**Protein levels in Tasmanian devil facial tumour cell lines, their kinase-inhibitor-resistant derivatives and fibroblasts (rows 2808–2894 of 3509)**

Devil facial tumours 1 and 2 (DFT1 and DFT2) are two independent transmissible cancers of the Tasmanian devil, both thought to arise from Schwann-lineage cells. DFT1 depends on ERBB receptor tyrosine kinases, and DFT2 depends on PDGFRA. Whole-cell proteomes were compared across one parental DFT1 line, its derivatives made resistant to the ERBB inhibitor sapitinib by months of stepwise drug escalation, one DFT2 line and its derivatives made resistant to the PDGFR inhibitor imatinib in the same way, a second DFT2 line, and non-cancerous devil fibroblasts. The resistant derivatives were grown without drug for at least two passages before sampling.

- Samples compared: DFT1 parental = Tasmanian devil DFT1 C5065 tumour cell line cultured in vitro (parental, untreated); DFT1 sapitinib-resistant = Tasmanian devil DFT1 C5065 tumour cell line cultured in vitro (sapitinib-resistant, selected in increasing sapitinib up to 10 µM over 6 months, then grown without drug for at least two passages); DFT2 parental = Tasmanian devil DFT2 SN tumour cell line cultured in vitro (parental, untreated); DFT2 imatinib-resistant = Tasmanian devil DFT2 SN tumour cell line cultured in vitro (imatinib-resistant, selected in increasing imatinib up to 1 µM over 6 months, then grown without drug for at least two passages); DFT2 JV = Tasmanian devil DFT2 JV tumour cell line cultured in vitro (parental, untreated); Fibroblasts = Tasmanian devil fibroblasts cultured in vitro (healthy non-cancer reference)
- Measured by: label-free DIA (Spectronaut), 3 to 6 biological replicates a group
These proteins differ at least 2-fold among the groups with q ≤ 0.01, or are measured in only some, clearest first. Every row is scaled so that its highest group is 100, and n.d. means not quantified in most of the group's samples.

- USP3 – Ubiquitin carboxyl-terminal hydrolase — DFT1 parental = 47, DFT1 sapitinib-resistant = 42, DFT2 parental = 63, DFT2 imatinib-resistant = 64, DFT2 JV = 50, Fibroblasts = 100
- ARFGAP3 – Arf-GAP domain-containing protein — DFT1 parental = 53, DFT1 sapitinib-resistant = 60, DFT2 parental = 41, DFT2 imatinib-resistant = 38, DFT2 JV = 54, Fibroblasts = 100
- YDJC – Carbohydrate deacetylase — DFT1 parental = 36, DFT1 sapitinib-resistant = 24, DFT2 parental = 27, DFT2 imatinib-resistant = 33, DFT2 JV = 37, Fibroblasts = 100
- NCL – RRM domain-containing protein — DFT1 parental = 61, DFT1 sapitinib-resistant = 48, DFT2 parental = 74, DFT2 imatinib-resistant = 100, DFT2 JV = 65, Fibroblasts = 53
- KCTD18 – Potassium channel tetramerization domain containing 18 — DFT1 parental = 88, DFT1 sapitinib-resistant = 83, DFT2 parental = 82, DFT2 imatinib-resistant = 100, DFT2 JV = 87, Fibroblasts = 45
- SEC63 – SEC63 homolog, protein translocation regulator — DFT1 parental = 48, DFT1 sapitinib-resistant = 62, DFT2 parental = 55, DFT2 imatinib-resistant = 58, DFT2 JV = 55, Fibroblasts = 100
- BDNF – Brain-derived neurotrophic factor — DFT1 parental = 24, DFT1 sapitinib-resistant = 100, DFT2 parental = 23, DFT2 imatinib-resistant = n.d., DFT2 JV = 61, Fibroblasts = n.d.
- CRYL1 – Crystallin lambda 1 — DFT1 parental = 100, DFT1 sapitinib-resistant = 100, DFT2 parental = 33, DFT2 imatinib-resistant = 25, DFT2 JV = 36, Fibroblasts = 58
- PCYT2 – ethanolamine-phosphate cytidylyltransferase — DFT1 parental = 40, DFT1 sapitinib-resistant = 49, DFT2 parental = 91, DFT2 imatinib-resistant = 93, DFT2 JV = 100, Fibroblasts = 78
- CARD6 – CARD domain-containing protein — DFT1 parental = 82, DFT1 sapitinib-resistant = 68, DFT2 parental = 39, DFT2 imatinib-resistant = n.d., DFT2 JV = 26, Fibroblasts = 100
- FBXO38 – F-box protein 38 — DFT1 parental = 100, DFT1 sapitinib-resistant = 86, DFT2 parental = 50, DFT2 imatinib-resistant = 55, DFT2 JV = 65, Fibroblasts = 47
- UBE2O – Ubiquitin conjugating enzyme E2 O — DFT1 parental = 75, DFT1 sapitinib-resistant = 74, DFT2 parental = 99, DFT2 imatinib-resistant = 100, DFT2 JV = 84, Fibroblasts = 47
- ALDOA – Fructose-bisphosphate aldolase — DFT1 parental = 61, DFT1 sapitinib-resistant = 62, DFT2 parental = 36, DFT2 imatinib-resistant = 44, DFT2 JV = 37, Fibroblasts = 100
- GXYLT2 – Glucoside xylosyltransferase 2 — DFT1 parental = 44, DFT1 sapitinib-resistant = 44, DFT2 parental = 44, DFT2 imatinib-resistant = 38, DFT2 JV = 71, Fibroblasts = 100
- G3VLM8 – RecF/RecN/SMC N-terminal domain-containing protein — DFT1 parental = 86, DFT1 sapitinib-resistant = 100, DFT2 parental = 59, DFT2 imatinib-resistant = 47, DFT2 JV = 59, Fibroblasts = 97
- WDR45B – WD repeat domain 45B — DFT1 parental = 100, DFT1 sapitinib-resistant = 92, DFT2 parental = 50, DFT2 imatinib-resistant = 60, DFT2 JV = 59, Fibroblasts = 46
- CFAP36 – Cilia- and flagella-associated protein 36 — DFT1 parental = 57, DFT1 sapitinib-resistant = 63, DFT2 parental = 39, DFT2 imatinib-resistant = 41, DFT2 JV = 49, Fibroblasts = 100
- PLXNA1 – Plexin A1 — DFT1 parental = 67, DFT1 sapitinib-resistant = 56, DFT2 parental = 47, DFT2 imatinib-resistant = 37, DFT2 JV = 62, Fibroblasts = 100
- GPATCH1 – G-patch domain containing 1 — DFT1 parental = 100, DFT1 sapitinib-resistant = 83, DFT2 parental = 54, DFT2 imatinib-resistant = 52, DFT2 JV = 42, Fibroblasts = 41
- FNTA – Farnesyltransferase, CAAX box, alpha — DFT1 parental = 43, DFT1 sapitinib-resistant = 46, DFT2 parental = 100, DFT2 imatinib-resistant = 74, DFT2 JV = 79, Fibroblasts = 52
- PRKRA – Protein activator of interferon induced protein kinase EIF2AK2 — DFT1 parental = 95, DFT1 sapitinib-resistant = 100, DFT2 parental = 77, DFT2 imatinib-resistant = 78, DFT2 JV = 89, Fibroblasts = 45
- DUT – Deoxyuridine 5'-triphosphate nucleotidohydrolase — DFT1 parental = 38, DFT1 sapitinib-resistant = 57, DFT2 parental = 100, DFT2 imatinib-resistant = 100, DFT2 JV = 73, Fibroblasts = 56
- UGP2 – UTP--glucose-1-phosphate uridylyltransferase — DFT1 parental = 46, DFT1 sapitinib-resistant = 50, DFT2 parental = 65, DFT2 imatinib-resistant = 71, DFT2 JV = 63, Fibroblasts = 100
- TIMM10 – Mitochondrial import inner membrane translocase subunit — DFT1 parental = 100, DFT1 sapitinib-resistant = 74, DFT2 parental = 44, DFT2 imatinib-resistant = 29, DFT2 JV = 46, Fibroblasts = 59
- DPP10 – Dipeptidyl peptidase like 10 — DFT1 parental = n.d., DFT1 sapitinib-resistant = 29, DFT2 parental = 76, DFT2 imatinib-resistant = 100, DFT2 JV = 58, Fibroblasts = 42
- SSR1 – Translocon-associated protein subunit alpha — DFT1 parental = 53, DFT1 sapitinib-resistant = 57, DFT2 parental = 43, DFT2 imatinib-resistant = 52, DFT2 JV = 52, Fibroblasts = 100
- COA3 – Cytochrome c oxidase assembly factor 3 — DFT1 parental = 51, DFT1 sapitinib-resistant = 100, DFT2 parental = 26, DFT2 imatinib-resistant = 29, DFT2 JV = 29, Fibroblasts = 28
- CEBPZ – CCAAT-binding factor domain-containing protein — DFT1 parental = 100, DFT1 sapitinib-resistant = 92, DFT2 parental = 89, DFT2 imatinib-resistant = 93, DFT2 JV = 66, Fibroblasts = 49
- NFXL1 – Nuclear transcription factor, X-box binding like 1 — DFT1 parental = 100, DFT1 sapitinib-resistant = 93, DFT2 parental = 71, DFT2 imatinib-resistant = 49, DFT2 JV = 70, Fibroblasts = 61
- BRD1 – Bromodomain containing 1 — DFT1 parental = 100, DFT1 sapitinib-resistant = 72, DFT2 parental = 73, DFT2 imatinib-resistant = 88, DFT2 JV = 74, Fibroblasts = 35
- HTATIP2 – HIV-1 Tat interactive protein 2 — DFT1 parental = 48, DFT1 sapitinib-resistant = 67, DFT2 parental = 49, DFT2 imatinib-resistant = 46, DFT2 JV = 56, Fibroblasts = 100
- CHPF2 – Hexosyltransferase — DFT1 parental = 58, DFT1 sapitinib-resistant = 56, DFT2 parental = 54, DFT2 imatinib-resistant = 74, DFT2 JV = 47, Fibroblasts = 100
- MRPL47 – Large ribosomal subunit protein uL29m — DFT1 parental = 47, DFT1 sapitinib-resistant = 52, DFT2 parental = 84, DFT2 imatinib-resistant = 85, DFT2 JV = 73, Fibroblasts = 100
- TBP – TATA-box binding protein — DFT1 parental = 80, DFT1 sapitinib-resistant = 72, DFT2 parental = 46, DFT2 imatinib-resistant = 51, DFT2 JV = 55, Fibroblasts = 100
- PFKL – ATP-dependent 6-phosphofructokinase — DFT1 parental = 87, DFT1 sapitinib-resistant = 78, DFT2 parental = 44, DFT2 imatinib-resistant = 27, DFT2 JV = 100, Fibroblasts = 45
- OSBPL1A – Oxysterol-binding protein — DFT1 parental = 90, DFT1 sapitinib-resistant = 100, DFT2 parental = 49, DFT2 imatinib-resistant = 59, DFT2 JV = 60, Fibroblasts = 52
- HMGCL – Hydroxymethylglutaryl-CoA lyase, mitochondrial — DFT1 parental = 100, DFT1 sapitinib-resistant = 98, DFT2 parental = 74, DFT2 imatinib-resistant = 65, DFT2 JV = 66, Fibroblasts = 46
- SC5D – Fatty acid hydroxylase domain-containing protein — DFT1 parental = 25, DFT1 sapitinib-resistant = 42, DFT2 parental = 36, DFT2 imatinib-resistant = 52, DFT2 JV = 39, Fibroblasts = 100
- A0A7N4PE29 – PDZ domain-containing protein — DFT1 parental = 68, DFT1 sapitinib-resistant = 35, DFT2 parental = 67, DFT2 imatinib-resistant = 75, DFT2 JV = 68, Fibroblasts = 100
- TUBB3 – Tubulin beta chain — DFT1 parental = 64, DFT1 sapitinib-resistant = 48, DFT2 parental = 100, DFT2 imatinib-resistant = 95, DFT2 JV = 93, Fibroblasts = 70
- SOX5 – SRY-box transcription factor 5 — DFT1 parental = 54, DFT1 sapitinib-resistant = 37, DFT2 parental = 100, DFT2 imatinib-resistant = 88, DFT2 JV = 95, Fibroblasts = n.d.
- SDHD – Succinate dehydrogenase [ubiquinone] cytochrome b small subunit — DFT1 parental = 100, DFT1 sapitinib-resistant = 97, DFT2 parental = 82, DFT2 imatinib-resistant = 63, DFT2 JV = 98, Fibroblasts = 38
- KTI12 – KTI12 chromatin associated homolog — DFT1 parental = 39, DFT1 sapitinib-resistant = 39, DFT2 parental = 79, DFT2 imatinib-resistant = 53, DFT2 JV = 97, Fibroblasts = 100
- A0A7N4P8P5 – LDL receptor related protein 8 — DFT1 parental = 71, DFT1 sapitinib-resistant = 100, DFT2 parental = 59, DFT2 imatinib-resistant = 53, DFT2 JV = 70, Fibroblasts = 33
- ST3GAL4 – ST3 beta-galactoside alpha-2,3-sialyltransferase 4 — DFT1 parental = 87, DFT1 sapitinib-resistant = 100, DFT2 parental = 66, DFT2 imatinib-resistant = 45, DFT2 JV = 65, Fibroblasts = 71
- DNAAF2 – Protein kintoun — DFT1 parental = 50, DFT1 sapitinib-resistant = 58, DFT2 parental = 88, DFT2 imatinib-resistant = 100, DFT2 JV = 70, Fibroblasts = 55
- L3MBTL3 – L3MBTL histone methyl-lysine binding protein 3 — DFT1 parental = 51, DFT1 sapitinib-resistant = 45, DFT2 parental = 63, DFT2 imatinib-resistant = 100, DFT2 JV = 64, Fibroblasts = 54
- COX7A2 – Cytochrome c oxidase subunit 7A2 — DFT1 parental = 82, DFT1 sapitinib-resistant = 81, DFT2 parental = 52, DFT2 imatinib-resistant = 28, DFT2 JV = 100, Fibroblasts = 73
- CLCN7 – Chloride channel protein — DFT1 parental = 42, DFT1 sapitinib-resistant = 54, DFT2 parental = 63, DFT2 imatinib-resistant = 50, DFT2 JV = 58, Fibroblasts = 100
- PRCP – Prolylcarboxypeptidase — DFT1 parental = 82, DFT1 sapitinib-resistant = 64, DFT2 parental = 57, DFT2 imatinib-resistant = 48, DFT2 JV = 100, Fibroblasts = 49
- P2RY1 – P2Y purinoceptor 1 — DFT1 parental = n.d., DFT1 sapitinib-resistant = n.d., DFT2 parental = 100, DFT2 imatinib-resistant = 24, DFT2 JV = 94, Fibroblasts = n.d.
- PLCB1 – 1-phosphatidylinositol 4,5-bisphosphate phosphodiesterase — DFT1 parental = 27, DFT1 sapitinib-resistant = 25, DFT2 parental = 100, DFT2 imatinib-resistant = 54, DFT2 JV = 70, Fibroblasts = 24
- PELI1 – E3 ubiquitin-protein ligase pellino homolog — DFT1 parental = 40, DFT1 sapitinib-resistant = 47, DFT2 parental = 76, DFT2 imatinib-resistant = 100, DFT2 JV = 81, Fibroblasts = 51
- NT5C3A – 5'-nucleotidase — DFT1 parental = 80, DFT1 sapitinib-resistant = 86, DFT2 parental = 58, DFT2 imatinib-resistant = 42, DFT2 JV = 68, Fibroblasts = 100
- MED28 – Mediator of RNA polymerase II transcription subunit 28 — DFT1 parental = 100, DFT1 sapitinib-resistant = 49, DFT2 parental = 28, DFT2 imatinib-resistant = 35, DFT2 JV = 41, Fibroblasts = 37
- LOC100934717 – Pericentrin/AKAP-450 centrosomal targeting domain-containing protein — DFT1 parental = 80, DFT1 sapitinib-resistant = 66, DFT2 parental = 100, DFT2 imatinib-resistant = 89, DFT2 JV = 77, Fibroblasts = 30
- GGCX – Vitamin K-dependent gamma-carboxylase — DFT1 parental = 43, DFT1 sapitinib-resistant = 59, DFT2 parental = 73, DFT2 imatinib-resistant = 46, DFT2 JV = 70, Fibroblasts = 100
- TMEM141 – Transmembrane protein 141 — DFT1 parental = 58, DFT1 sapitinib-resistant = 82, DFT2 parental = 32, DFT2 imatinib-resistant = 28, DFT2 JV = 72, Fibroblasts = 100
- GLS2 – glutaminase — DFT1 parental = 87, DFT1 sapitinib-resistant = 100, DFT2 parental = 38, DFT2 imatinib-resistant = 46, DFT2 JV = 59, Fibroblasts = 44
- NME7 – DM10 domain-containing protein — DFT1 parental = 54, DFT1 sapitinib-resistant = 54, DFT2 parental = 51, DFT2 imatinib-resistant = 63, DFT2 JV = 47, Fibroblasts = 100
- FAAH2 – fatty acid amide hydrolase — DFT1 parental = 47, DFT1 sapitinib-resistant = 66, DFT2 parental = 100, DFT2 imatinib-resistant = 67, DFT2 JV = 81, Fibroblasts = n.d.
- NDNF – Protein NDNF — DFT1 parental = n.d., DFT1 sapitinib-resistant = n.d., DFT2 parental = 49, DFT2 imatinib-resistant = 100, DFT2 JV = 65, Fibroblasts = n.d.
- MRPS33 – Small ribosomal subunit protein mS33 — DFT1 parental = 80, DFT1 sapitinib-resistant = 100, DFT2 parental = 45, DFT2 imatinib-resistant = 47, DFT2 JV = 52, Fibroblasts = 47
- TNKS1BP1 – Tankyrase 1-binding protein C-terminal domain-containing protein — DFT1 parental = 53, DFT1 sapitinib-resistant = 58, DFT2 parental = 71, DFT2 imatinib-resistant = 50, DFT2 JV = 66, Fibroblasts = 100
- SLC31A1 – Copper transport protein — DFT1 parental = 49, DFT1 sapitinib-resistant = 39, DFT2 parental = 84, DFT2 imatinib-resistant = 100, DFT2 JV = 56, Fibroblasts = 82
- KIN – Kin17 DNA and RNA binding protein — DFT1 parental = 81, DFT1 sapitinib-resistant = 45, DFT2 parental = 66, DFT2 imatinib-resistant = 100, DFT2 JV = 68, Fibroblasts = 42
- KATNBL1 – Katanin regulatory subunit B1 like 1 — DFT1 parental = 27, DFT1 sapitinib-resistant = 31, DFT2 parental = 65, DFT2 imatinib-resistant = 85, DFT2 JV = 80, Fibroblasts = 100
- ACD – Shelterin complex subunit TPP1/Est3 domain-containing protein — DFT1 parental = 46, DFT1 sapitinib-resistant = 46, DFT2 parental = 100, DFT2 imatinib-resistant = 68, DFT2 JV = 72, Fibroblasts = 71
- PLD3 – Phospholipase D family member 3 — DFT1 parental = 100, DFT1 sapitinib-resistant = 96, DFT2 parental = 71, DFT2 imatinib-resistant = 76, DFT2 JV = 88, Fibroblasts = 39
- NUBPL – NUBP iron-sulfur cluster assembly factor, mitochondrial — DFT1 parental = 100, DFT1 sapitinib-resistant = 86, DFT2 parental = 66, DFT2 imatinib-resistant = 78, DFT2 JV = 69, Fibroblasts = 41
- TSEN54 – tRNA splicing endonuclease subunit 54 — DFT1 parental = 100, DFT1 sapitinib-resistant = 87, DFT2 parental = 70, DFT2 imatinib-resistant = 74, DFT2 JV = 64, Fibroblasts = 40
- PCBD1 – 4a-hydroxytetrahydrobiopterin dehydratase — DFT1 parental = n.d., DFT1 sapitinib-resistant = n.d., DFT2 parental = 27, DFT2 imatinib-resistant = 37, DFT2 JV = n.d., Fibroblasts = 100
- ARL8B – ADP ribosylation factor like GTPase 8B — DFT1 parental = 63, DFT1 sapitinib-resistant = 86, DFT2 parental = 67, DFT2 imatinib-resistant = 47, DFT2 JV = 92, Fibroblasts = 100
- ASAP2 – ArfGAP with SH3 domain, ankyrin repeat and PH domain 2 — DFT1 parental = 89, DFT1 sapitinib-resistant = 100, DFT2 parental = 57, DFT2 imatinib-resistant = 46, DFT2 JV = 80, Fibroblasts = 59
- DVL2 – Dishevelled segment polarity protein 2 — DFT1 parental = 54, DFT1 sapitinib-resistant = 49, DFT2 parental = 100, DFT2 imatinib-resistant = 86, DFT2 JV = 98, Fibroblasts = 75
- TXNRD1 – thioredoxin-disulfide reductase — DFT1 parental = 40, DFT1 sapitinib-resistant = 50, DFT2 parental = 64, DFT2 imatinib-resistant = 38, DFT2 JV = 59, Fibroblasts = 100
- KLC2 – Kinesin light chain — DFT1 parental = 47, DFT1 sapitinib-resistant = 57, DFT2 parental = 86, DFT2 imatinib-resistant = 60, DFT2 JV = 77, Fibroblasts = 100
- ATP5ME – ATP synthase subunit e, mitochondrial — DFT1 parental = 100, DFT1 sapitinib-resistant = 88, DFT2 parental = 52, DFT2 imatinib-resistant = 27, DFT2 JV = 60, Fibroblasts = 63
- FBXW12 – F-box and WD repeat domain containing 12 — DFT1 parental = 88, DFT1 sapitinib-resistant = 100, DFT2 parental = 66, DFT2 imatinib-resistant = 59, DFT2 JV = 69, Fibroblasts = 47
- GLDC – Glycine cleavage system P protein — DFT1 parental = 100, DFT1 sapitinib-resistant = 80, DFT2 parental = n.d., DFT2 imatinib-resistant = 22, DFT2 JV = n.d., Fibroblasts = 42
- JAM3 – Junctional adhesion molecule 3 — DFT1 parental = 58, DFT1 sapitinib-resistant = 47, DFT2 parental = 100, DFT2 imatinib-resistant = 83, DFT2 JV = 98, Fibroblasts = 52
- HIF1AN – Hypoxia inducible factor 1 subunit alpha inhibitor — DFT1 parental = 30, DFT1 sapitinib-resistant = 66, DFT2 parental = 47, DFT2 imatinib-resistant = 82, DFT2 JV = 72, Fibroblasts = 100
- AURKB – Aurora kinase — DFT1 parental = 42, DFT1 sapitinib-resistant = 34, DFT2 parental = 73, DFT2 imatinib-resistant = 100, DFT2 JV = 71, Fibroblasts = 38
- PFKM – ATP-dependent 6-phosphofructokinase — DFT1 parental = 88, DFT1 sapitinib-resistant = 100, DFT2 parental = 81, DFT2 imatinib-resistant = 31, DFT2 JV = 83, Fibroblasts = 65
- EP300 – histone acetyltransferase — DFT1 parental = 100, DFT1 sapitinib-resistant = 98, DFT2 parental = 86, DFT2 imatinib-resistant = 87, DFT2 JV = 88, Fibroblasts = 41
- SHMT2 – Serine hydroxymethyltransferase — DFT1 parental = 71, DFT1 sapitinib-resistant = 65, DFT2 parental = 54, DFT2 imatinib-resistant = 84, DFT2 JV = 100, Fibroblasts = 36
- ANXA1 – Annexin — DFT1 parental = 37, DFT1 sapitinib-resistant = 46, DFT2 parental = 66, DFT2 imatinib-resistant = 34, DFT2 JV = 94, Fibroblasts = 100